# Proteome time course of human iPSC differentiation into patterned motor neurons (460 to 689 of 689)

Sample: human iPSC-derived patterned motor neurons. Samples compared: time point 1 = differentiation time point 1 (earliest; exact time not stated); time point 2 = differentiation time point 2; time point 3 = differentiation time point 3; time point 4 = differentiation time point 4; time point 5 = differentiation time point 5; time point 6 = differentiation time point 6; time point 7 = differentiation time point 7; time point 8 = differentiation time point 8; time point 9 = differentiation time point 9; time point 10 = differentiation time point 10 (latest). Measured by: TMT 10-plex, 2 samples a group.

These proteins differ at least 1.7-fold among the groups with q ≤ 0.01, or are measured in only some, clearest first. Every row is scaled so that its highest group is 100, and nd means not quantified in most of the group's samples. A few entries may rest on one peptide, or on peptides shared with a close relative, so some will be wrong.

symbol,protein_name,time point 1,time point 2,time point 3,time point 4,time point 5,time point 6,time point 7,time point 8,time point 9,time point 10
RPSA,Small ribosomal subunit protein uS2,100,88,68,56,49,51,46,48,44,47
S100A13,Protein S100-A13,100,53,58,50,40,53,41,36,34,33
UTP11,Probable U3 small nucleolar RNA-associated protein 11,100,76,66,57,41,44,48,36,40,41
EEF2,Elongation factor 2,100,84,66,61,55,50,48,43,47,43
CAMLG,Guided entry of tail-anchored proteins factor CAMLG,33,39,40,47,62,63,78,69,91,100
DYNC1I2,Cytoplasmic dynein 1 intermediate chain 2,29,33,39,58,64,81,86,100,94,74
DCTN4,Dynactin subunit 4,40,43,55,62,79,86,84,100,92,100
CLIP2,CAP-Gly domain-containing linker protein 2,46,35,39,39,55,53,56,79,73,100
RPS26,Small ribosomal subunit protein eS26,100,100,64,64,61,45,44,47,40,44
DNASE2,Deoxyribonuclease-2-alpha,100,65,58,38,31,42,37,38,37,37
TMX1,Thioredoxin-related transmembrane protein 1,100,31,51,65,65,57,56,48,47,53
C1QBP,"Complement component 1 Q subcomponent-binding protein, mitochondrial",100,83,69,43,31,37,33,40,35,39
TPM4,Tropomyosin alpha-4 chain,100,48,47,49,45,44,42,43,34,36
NACC1,Nucleus accumbens-associated protein 1,100,84,59,64,53,42,43,38,42,41
RPL4,Large ribosomal subunit protein uL4,77,100,57,64,54,44,43,38,37,30
PHF23,PHD finger protein 23,31,100,66,77,60,86,97,77,82,76
TUBB2A,Tubulin beta-2A chain,31,37,35,46,79,59,67,80,93,100
LARP4,La-related protein 4,68,100,76,64,52,42,36,32,29,36
STK26,Serine/threonine-protein kinase 26,100,71,57,42,34,34,34,35,36,35
CLIC4,Chloride intracellular channel protein 4,100,81,72,74,63,56,44,45,44,39
DDX18,ATP-dependent RNA helicase DDX18,95,100,71,56,49,44,52,45,44,38
NAA15,"N-alpha-acetyltransferase 15, NatA auxiliary subunit",100,86,68,62,59,49,46,47,45,45
ATIC,Bifunctional purine biosynthesis protein ATIC,100,75,58,54,52,43,40,38,41,39
SEPTIN11,Septin-11,46,41,58,84,100,81,75,82,84,93
ABAT,"4-aminobutyrate aminotransferase, mitochondrial",31,44,42,53,91,89,95,99,100,87
ERP29,Endoplasmic reticulum resident protein 29,51,100,61,37,36,50,45,39,43,40
GCA,Grancalcin,100,82,73,63,62,51,39,39,40,40
RPS28,Small ribosomal subunit protein eS28,100,47,43,41,37,39,40,47,43,50
HOMER3,Homer protein homolog 3,46,36,68,81,92,84,99,96,92,100
EIF5A,Eukaryotic translation initiation factor 5A-1,100,71,53,54,45,42,41,39,46,42
RPS2,Small ribosomal subunit protein uS5,100,77,64,58,54,42,42,42,38,41
CYCS,Cytochrome c,100,68,40,40,59,60,65,75,70,72
MYH9,Myosin-9,68,100,77,45,35,46,45,42,42,41
SLC3A2,Amino acid transporter heavy chain SLC3A2,82,100,52,43,39,31,36,50,49,72
SSB,Lupus La protein,75,100,62,65,56,66,54,46,45,39
HMGN1,Non-histone chromosomal protein HMG-14,100,68,81,83,67,57,47,52,31,44
GRIPAP1,GRIP1-associated protein 1,47,46,54,65,85,87,98,100,90,98
NOP2,28S rRNA (cytosine(4447)-C(5))-methyltransferase,77,100,79,49,40,42,37,38,39,36
RPS29,Small ribosomal subunit protein uS14,85,100,53,56,51,47,44,37,41,37
RAP1GDS1,Rap1 GTPase-GDP dissociation stimulator 1,42,35,45,60,78,59,65,71,92,100
MMAB,Corrinoid adenosyltransferase MMAB,33,44,90,73,83,76,74,100,77,91
WDR43,WD repeat-containing protein 43,86,100,64,48,41,56,40,36,38,37
GSK3A,Glycogen synthase kinase-3 alpha,32,42,52,48,60,54,56,73,65,100
PRDX2,Peroxiredoxin-2,58,32,53,77,100,67,58,72,71,91
RAB10,Ras-related protein Rab-10,51,38,56,59,71,60,65,84,85,100
GTF2E1,General transcription factor IIE subunit 1,100,44,46,38,37,38,35,37,33,32
GNB2,Guanine nucleotide-binding protein G(I)/G(S)/G(T) subunit beta-2,33,47,50,71,100,59,57,77,72,89
CAD,Multifunctional protein CAD,100,71,58,51,44,42,46,42,40,40
PFN1,Profilin-1,100,72,54,52,48,53,47,41,47,40
TPMT,Thiopurine S-methyltransferase,100,70,52,38,47,37,34,46,36,43
TRIP13,Pachytene checkpoint protein 2 homolog,100,47,69,62,42,34,35,35,32,40
HSPE1,"10 kDa heat shock protein, mitochondrial",88,100,57,40,36,52,48,38,42,34
MCM5,DNA replication licensing factor MCM5,84,98,100,73,46,56,52,45,46,39
RPL22,Large ribosomal subunit protein eL22,57,100,52,50,40,52,46,39,41,36
FEN1,Flap endonuclease 1,100,63,73,63,54,42,38,38,35,35
GRB2,Growth factor receptor-bound protein 2,92,47,44,53,73,66,71,84,82,100
NAPA,Alpha-soluble NSF attachment protein,44,58,56,51,64,81,91,78,100,88
EPB41,Protein 4.1,41,35,60,100,97,80,78,86,88,87
PRKAR1A,cAMP-dependent protein kinase type I-alpha regulatory subunit,36,62,76,86,78,82,93,75,100,81
GNS,N-acetylglucosamine-6-sulfatase,45,49,71,63,75,95,93,95,100,92
HINT2,Adenosine 5'-monophosphoramidase HINT2,46,40,64,67,77,85,92,100,82,95
MTMR9,Myotubularin-related protein 9,45,46,40,62,80,86,83,88,97,100
RPL35,Large ribosomal subunit protein uL29,86,100,63,68,57,45,46,42,38,34
DNAJC2,DnaJ homolog subfamily C member 2,89,100,64,55,49,39,35,43,38,37
SRPK1,SRSF protein kinase 1,70,100,51,64,58,40,38,39,36,38
EIF3G,Eukaryotic translation initiation factor 3 subunit G,100,53,49,42,34,43,37,37,35,38
FN3K,Fructosamine-3-kinase,34,37,43,51,72,75,83,84,71,100
TSC22D1,TSC22 domain family protein 1,42,35,45,47,54,65,88,72,100,90
OCRL,Inositol polyphosphate 5-phosphatase OCRL,43,38,57,47,50,67,76,86,80,100
MARCKSL1,MARCKS-related protein,39,35,47,69,88,61,63,86,74,100
TMA16,Translation machinery-associated protein 16,77,100,65,64,62,55,50,36,36,39
GUK1,Guanylate kinase,37,38,53,36,47,63,74,86,72,100
AGPAT1,1-acyl-sn-glycerol-3-phosphate acyltransferase alpha,35,36,43,48,62,59,100,85,83,94
MRPL12,Large ribosomal subunit protein bL12m,100,96,70,53,47,51,48,47,46,43
DSG2,Desmoglein-2,100,95,49,41,35,53,65,45,53,40
SMC4,Structural maintenance of chromosomes protein 4,100,100,88,82,55,54,53,44,49,40
DNMT3A,DNA (cytosine-5)-methyltransferase 3A,97,100,74,56,55,54,55,56,52,44
PPP1R12A,Protein phosphatase 1 regulatory subunit 12A,100,48,43,42,40,42,44,41,37,40
UNC13B,Protein unc-13 homolog B,43,41,54,73,85,75,89,87,100,100
ALPL,"Alkaline phosphatase, tissue-nonspecific isozyme",100,98,100,58,50,39,40,40,36,36
MYBBP1A,Myb-binding protein 1A,100,76,68,49,46,42,48,39,41,42
MYO18A,Unconventional myosin-XVIIIa,39,39,36,53,72,77,70,85,100,87
RPL24,Large ribosomal subunit protein eL24,82,100,70,67,57,45,48,48,45,38
PTBP1,Polypyrimidine tract-binding protein 1,100,82,73,68,63,50,40,39,38,36
STXBP3,Syntaxin-binding protein 3,100,92,68,66,64,49,51,43,43,43
CKMT1A,"Creatine kinase U-type, mitochondrial",100,95,64,40,47,57,69,68,82,99
WDR37,WD repeat-containing protein 37,40,47,54,59,79,66,74,86,91,100
PFKM,"ATP-dependent 6-phosphofructokinase, muscle type",46,45,57,74,100,74,75,79,91,93
EIF3A,Eukaryotic translation initiation factor 3 subunit A,100,82,67,66,60,52,50,47,43,45
CKAP4,Cytoskeleton-associated protein 4,65,44,69,83,98,93,97,100,97,96
RAB39A,Ras-related protein Rab-39A,47,36,52,51,58,72,84,82,100,99
OXCT1,"Succinyl-CoA:3-ketoacid coenzyme A transferase 1, mitochondrial",36,64,61,51,59,80,100,91,87,90
RPL35A,Large ribosomal subunit protein eL33,77,100,75,72,62,55,49,40,46,37
LARP1,La-related protein 1,100,72,46,40,46,41,43,48,47,49
RPS8,Small ribosomal subunit protein eS8,72,100,62,62,52,54,51,46,46,41
USP47,Ubiquitin carboxyl-terminal hydrolase 47,41,54,74,98,99,86,86,100,98,93
EXOSC9,Exosome complex component RRP45,88,100,90,78,63,59,48,53,43,37
CALR,Calreticulin,73,100,66,49,46,52,47,43,42,42
MRPL3,Large ribosomal subunit protein uL3m,100,99,82,69,65,59,50,48,41,45
PAICS,Bifunctional phosphoribosylaminoimidazole carboxylase/phosphoribosylaminoimidazole succinocarboxamide synthetase,100,91,86,85,75,48,45,46,44,44
EIF2AK2,"Interferon-induced, double-stranded RNA-activated protein kinase",100,92,71,62,60,54,48,46,47,51
SH3BGRL3,SH3 domain-binding glutamic acid-rich-like protein 3,50,37,51,80,100,85,80,82,62,60
TRIM28,Transcription intermediary factor 1-beta,81,100,77,77,65,71,60,55,52,44
MRPS34,Small ribosomal subunit protein mS34,100,74,70,55,54,42,41,45,42,42
GAPDH,Glyceraldehyde-3-phosphate dehydrogenase,100,87,73,64,62,53,49,50,47,50
CASP6,Caspase-6,53,100,93,89,62,74,63,58,64,40
CCDC167,Coiled-coil domain-containing protein 167,36,37,64,83,96,78,80,85,77,100
PPM1A,Protein phosphatase 1A,61,41,55,59,62,71,72,90,83,100
CUL5,Cullin-5,45,49,64,80,100,78,85,87,89,85
RABIF,Guanine nucleotide exchange factor MSS4,38,42,64,50,48,68,83,83,100,90
UTP14A,U3 small nucleolar RNA-associated protein 14 homolog A,100,87,68,51,41,57,54,54,55,55
TCEA1,Transcription elongation factor A protein 1,100,95,85,82,68,71,62,54,51,49
CTSD,Cathepsin D,100,71,69,44,44,58,63,61,64,61
PYGB,"Glycogen phosphorylase, brain form",44,39,59,69,90,74,76,85,86,100
OAT,"Ornithine aminotransferase, mitochondrial",70,100,58,42,43,47,41,43,50,49
DDX47,Probable ATP-dependent RNA helicase DDX47,100,86,86,60,53,52,45,49,43,56
H3-3A,Histone H3.3,85,82,88,95,100,49,55,53,37,42
ARSB,Arylsulfatase B,41,44,82,79,92,100,82,91,96,79
PDE6D,"Retinal rod rhodopsin-sensitive cGMP 3',5'-cyclic phosphodiesterase subunit delta",51,37,67,52,57,68,75,83,82,100
RRBP1,Ribosome-binding protein 1,100,91,69,51,51,53,54,51,46,45
RPL7A,Large ribosomal subunit protein eL8,78,100,74,70,60,53,54,47,50,40
EIF3B,Eukaryotic translation initiation factor 3 subunit B,100,92,75,70,62,59,54,52,49,51
NARS1,"Asparagine--tRNA ligase, cytoplasmic",70,100,51,54,57,44,41,49,46,53
FKBP4,Peptidyl-prolyl cis-trans isomerase FKBP4,100,77,47,48,46,47,52,50,54,52
CHAF1B,Chromatin assembly factor 1 subunit B,83,84,100,68,40,54,59,60,61,56
LRPPRC,"Leucine-rich PPR motif-containing protein, mitochondrial",100,67,64,59,57,46,45,44,46,46
MAPK3,Mitogen-activated protein kinase 3,43,46,54,62,73,82,97,89,100,88
GNAI2,Guanine nucleotide-binding protein G(i) subunit alpha-2,48,40,66,59,54,77,78,91,88,100
CYRIB,CYFIP-related Rac1 interactor B,41,44,59,75,86,84,86,89,100,93
DIAPH1,Protein diaphanous homolog 1,100,63,60,46,40,42,46,41,44,41
UTP4,U3 small nucleolar RNA-associated protein 4 homolog,72,100,78,55,39,47,50,43,45,45
ASS1,Argininosuccinate synthase,92,100,57,40,40,50,47,42,42,43
HSPA9,"Stress-70 protein, mitochondrial",87,100,62,57,60,51,51,52,52,56
CENPV,Centromere protein V,41,54,62,81,100,98,91,96,80,95
USO1,General vesicular transport factor p115,100,61,43,49,58,40,42,41,42,41
DDX27,Probable ATP-dependent RNA helicase DDX27,100,98,79,59,42,53,55,52,41,42
DOCK7,Dedicator of cytokinesis protein 7,44,50,67,74,87,86,100,90,99,81
DCTN2,Dynactin subunit 2,70,43,56,74,100,73,80,86,85,98
EIF4A1,Eukaryotic initiation factor 4A-I,100,95,73,65,62,50,46,51,48,53
RPL26,Large ribosomal subunit protein uL24,79,100,68,68,53,46,49,44,45,39
FSCN1,Fascin,45,50,47,61,80,71,76,89,86,100
DYNLL2,"Dynein light chain 2, cytoplasmic",43,47,55,60,87,74,74,75,100,98
SLC25A4,ADP/ATP translocase 1,79,52,42,43,69,53,72,79,88,100
PCMT1,Protein-L-isoaspartate(D-aspartate) O-methyltransferase,61,50,44,49,76,79,82,82,100,97
KIF2C,Kinesin-like protein KIF2C,93,100,72,55,44,51,52,49,64,46
HEATR1,HEAT repeat-containing protein 1,100,67,70,51,40,45,41,43,48,44
WDR3,WD repeat-containing protein 3,100,83,65,54,47,45,55,46,45,46
SNRNP70,U1 small nuclear ribonucleoprotein 70 kDa,100,63,60,61,54,60,52,48,43,44
UBE3A,Ubiquitin-protein ligase E3A,44,45,55,60,73,81,76,94,100,85
CSE1L,Exportin-2,100,63,67,58,50,39,41,43,40,40
MAT2A,S-adenosylmethionine synthase isoform type-2,62,100,81,87,74,64,53,50,46,50
EIF2S3,Eukaryotic translation initiation factor 2 subunit 3,74,100,66,65,68,55,50,50,46,46
NHLRC2,NHL repeat-containing protein 2,53,44,76,99,100,87,81,94,90,98
SLC25A5,ADP/ATP translocase 2,100,89,67,56,64,40,44,43,42,50
CUTA,Protein CutA,51,41,53,59,67,75,75,83,100,94
LTA4H,Leukotriene A-4 hydrolase,100,62,62,61,57,49,45,48,40,47
PGLS,6-phosphogluconolactonase,50,45,69,80,100,83,72,87,89,88
HSP90AB1,Heat shock protein HSP 90-beta,97,100,75,72,63,58,55,53,55,52
BLMH,Bleomycin hydrolase,57,48,65,80,93,98,100,91,94,90
AGO1,Protein argonaute-1,49,49,60,81,84,89,93,88,100,89
TJP1,Tight junction protein 1,91,100,90,74,55,59,54,51,45,47
DNAJC8,DnaJ homolog subfamily C member 8,100,56,58,57,46,54,48,46,45,46
GART,Trifunctional purine biosynthetic protein adenosine-3,100,95,72,73,68,54,54,50,52,51
MRPS23,Small ribosomal subunit protein mS23,86,100,79,55,52,55,50,53,50,50
HNRNPH2,Heterogeneous nuclear ribonucleoprotein H2,45,48,69,61,62,78,82,98,92,100
MRTO4,mRNA turnover protein 4 homolog,76,100,75,57,45,45,44,54,44,44
HNRNPF,Heterogeneous nuclear ribonucleoprotein F,100,75,56,52,47,52,51,43,44,41
AHCY,Adenosylhomocysteinase,100,81,85,79,77,51,49,56,50,57
RPL18A,Large ribosomal subunit protein eL20,89,100,73,74,60,51,49,47,55,48
TRIM71,E3 ubiquitin-protein ligase TRIM71,87,100,81,71,66,59,56,53,43,42
ARFIP1,Arfaptin-1,97,100,87,62,56,60,59,50,55,49
RPL21,Large ribosomal subunit protein eL21,93,100,79,69,56,55,59,52,53,47
RHOT1,Mitochondrial Rho GTPase 1,44,47,53,70,93,67,89,100,97,90
MYL12B,Myosin regulatory light chain 12B,100,57,66,50,52,47,45,58,53,55
AACS,Acetoacetyl-CoA synthetase,100,88,72,75,56,62,50,50,53,42
RPS27,Small ribosomal subunit protein eS27,91,100,76,62,48,64,57,54,58,45
UBTF,Nucleolar transcription factor 1,56,100,66,70,59,66,66,53,48,43
RRP12,RRP12-like protein,100,72,88,58,51,49,50,42,59,48
HNRNPC,Heterogeneous nuclear ribonucleoproteins C1/C2,97,100,96,72,70,70,64,60,53,49
PRXL2A,Peroxiredoxin-like 2A,48,45,67,63,89,73,77,91,92,100
UTP15,U3 small nucleolar RNA-associated protein 15 homolog,100,92,70,57,49,55,58,48,56,51
GTF3C5,General transcription factor 3C polypeptide 5,100,91,81,75,74,48,47,43,43,45
PRIM1,DNA primase small subunit,100,86,89,59,43,53,56,43,48,46
AGRN,Agrin,43,53,81,98,100,50,56,64,67,76
PPME1,Protein phosphatase methylesterase 1,56,48,60,79,100,76,74,87,87,93
PRKRA,Interferon-inducible double-stranded RNA-dependent protein kinase activator A,67,46,75,70,100,75,82,84,87,99
SEPTIN10,Septin-10,100,89,97,71,57,55,49,47,50,45
ACSL4,Long-chain-fatty-acid--CoA ligase 4,63,49,57,86,100,67,77,75,77,82
NOC2L,Nucleolar complex protein 2 homolog,98,100,74,63,51,51,61,53,47,51
NAP1L1,Nucleosome assembly protein 1-like 1,90,100,89,85,63,70,62,51,49,44
YWHAQ,14-3-3 protein theta,56,47,57,72,92,72,72,80,87,100
VAPB,Vesicle-associated membrane protein-associated protein B/C,60,49,61,63,74,73,83,91,90,100
YAP1,Transcriptional coactivator YAP1,90,67,100,74,55,53,58,53,45,53
DBNL,Drebrin-like protein,47,51,69,84,98,75,93,91,93,100
DIABLO,Diablo IAP-binding mitochondrial protein,46,51,59,64,64,100,74,81,79,77
THRAP3,Thyroid hormone receptor-associated protein 3,100,87,76,80,67,61,59,57,50,52
GFPT1,Glutamine--fructose-6-phosphate aminotransferase [isomerizing] 1,100,75,67,61,48,50,54,51,54,53
CLASP1,CLIP-associating protein 1,48,51,84,83,98,76,81,89,91,100
GNL3,Guanine nucleotide-binding protein-like 3,99,100,78,70,63,64,64,49,58,51
IMPDH2,Inosine-5'-monophosphate dehydrogenase 2,96,100,83,66,52,49,48,48,47,49
STRIP1,Striatin-interacting protein 1,48,46,64,58,58,81,81,90,100,98
NPEPPS,Puromycin-sensitive aminopeptidase,64,47,69,84,98,77,79,87,94,100
MSH6,DNA mismatch repair protein Msh6,100,97,93,88,66,62,57,54,52,52
CNN2,Calponin-2,100,62,73,64,53,63,59,61,53,51
MAP4K4,Mitogen-activated protein kinase kinase kinase kinase 4,49,59,56,94,100,90,94,93,95,95
KARS1,Lysine--tRNA ligase,100,69,68,59,54,50,53,50,50,51
RAB7A,Ras-related protein Rab-7a,66,55,49,54,74,60,71,78,89,100
DDX3X,ATP-dependent RNA helicase DDX3X,100,82,83,81,74,58,58,56,53,59
RO60,RNA-binding protein RO60,52,51,68,84,100,79,73,78,74,80
CACYBP,Calcyclin-binding protein,98,100,74,69,60,60,56,52,54,51
CSDE1,Cold shock domain-containing protein E1,100,94,75,64,58,55,54,59,56,62
DEK,Protein DEK,100,82,97,94,77,67,59,57,51,50
EPRS1,Bifunctional glutamate/proline--tRNA ligase,76,100,63,62,62,57,53,54,56,57
TALDO1,Transaldolase,100,67,63,68,66,69,60,55,56,53
EIF2S2,Eukaryotic translation initiation factor 2 subunit 2,100,91,73,63,55,57,61,54,54,54
UBA1,Ubiquitin-like modifier-activating enzyme 1,72,50,62,78,100,79,81,89,90,96
EPB41L2,Band 4.1-like protein 2,78,66,73,100,92,61,58,53,56,56
GCN1,Stalled ribosome sensor GCN1,100,79,88,78,67,60,57,69,56,57
SND1,Staphylococcal nuclease domain-containing protein 1,100,90,79,71,66,57,56,56,59,60
FLNB,Filamin-B,100,87,70,58,58,62,71,65,61,55
ABCE1,ATP-binding cassette sub-family E member 1,96,100,89,85,75,57,53,56,54,56
RPS5,Small ribosomal subunit protein uS7,91,100,82,65,68,74,63,58,55,54
EIF3L,Eukaryotic translation initiation factor 3 subunit L,100,95,78,73,63,58,53,58,58,60
PLEC,Plectin,100,93,85,68,65,59,61,55,55,58
AP3B1,AP-3 complex subunit beta-1,100,90,98,91,76,62,62,60,57,61
SUPT16H,FACT complex subunit SPT16,96,98,100,94,70,67,62,64,56,56
EIF3C,Eukaryotic translation initiation factor 3 subunit C,92,100,76,84,70,60,60,55,54,55
WARS1,"Tryptophan--tRNA ligase, cytoplasmic",58,56,60,65,55,74,77,88,100,97
DYNC1H1,Cytoplasmic dynein 1 heavy chain 1,59,57,56,69,100,72,78,87,90,99
EEF1A1,Elongation factor 1-alpha 1,92,100,81,73,71,68,65,57,67,58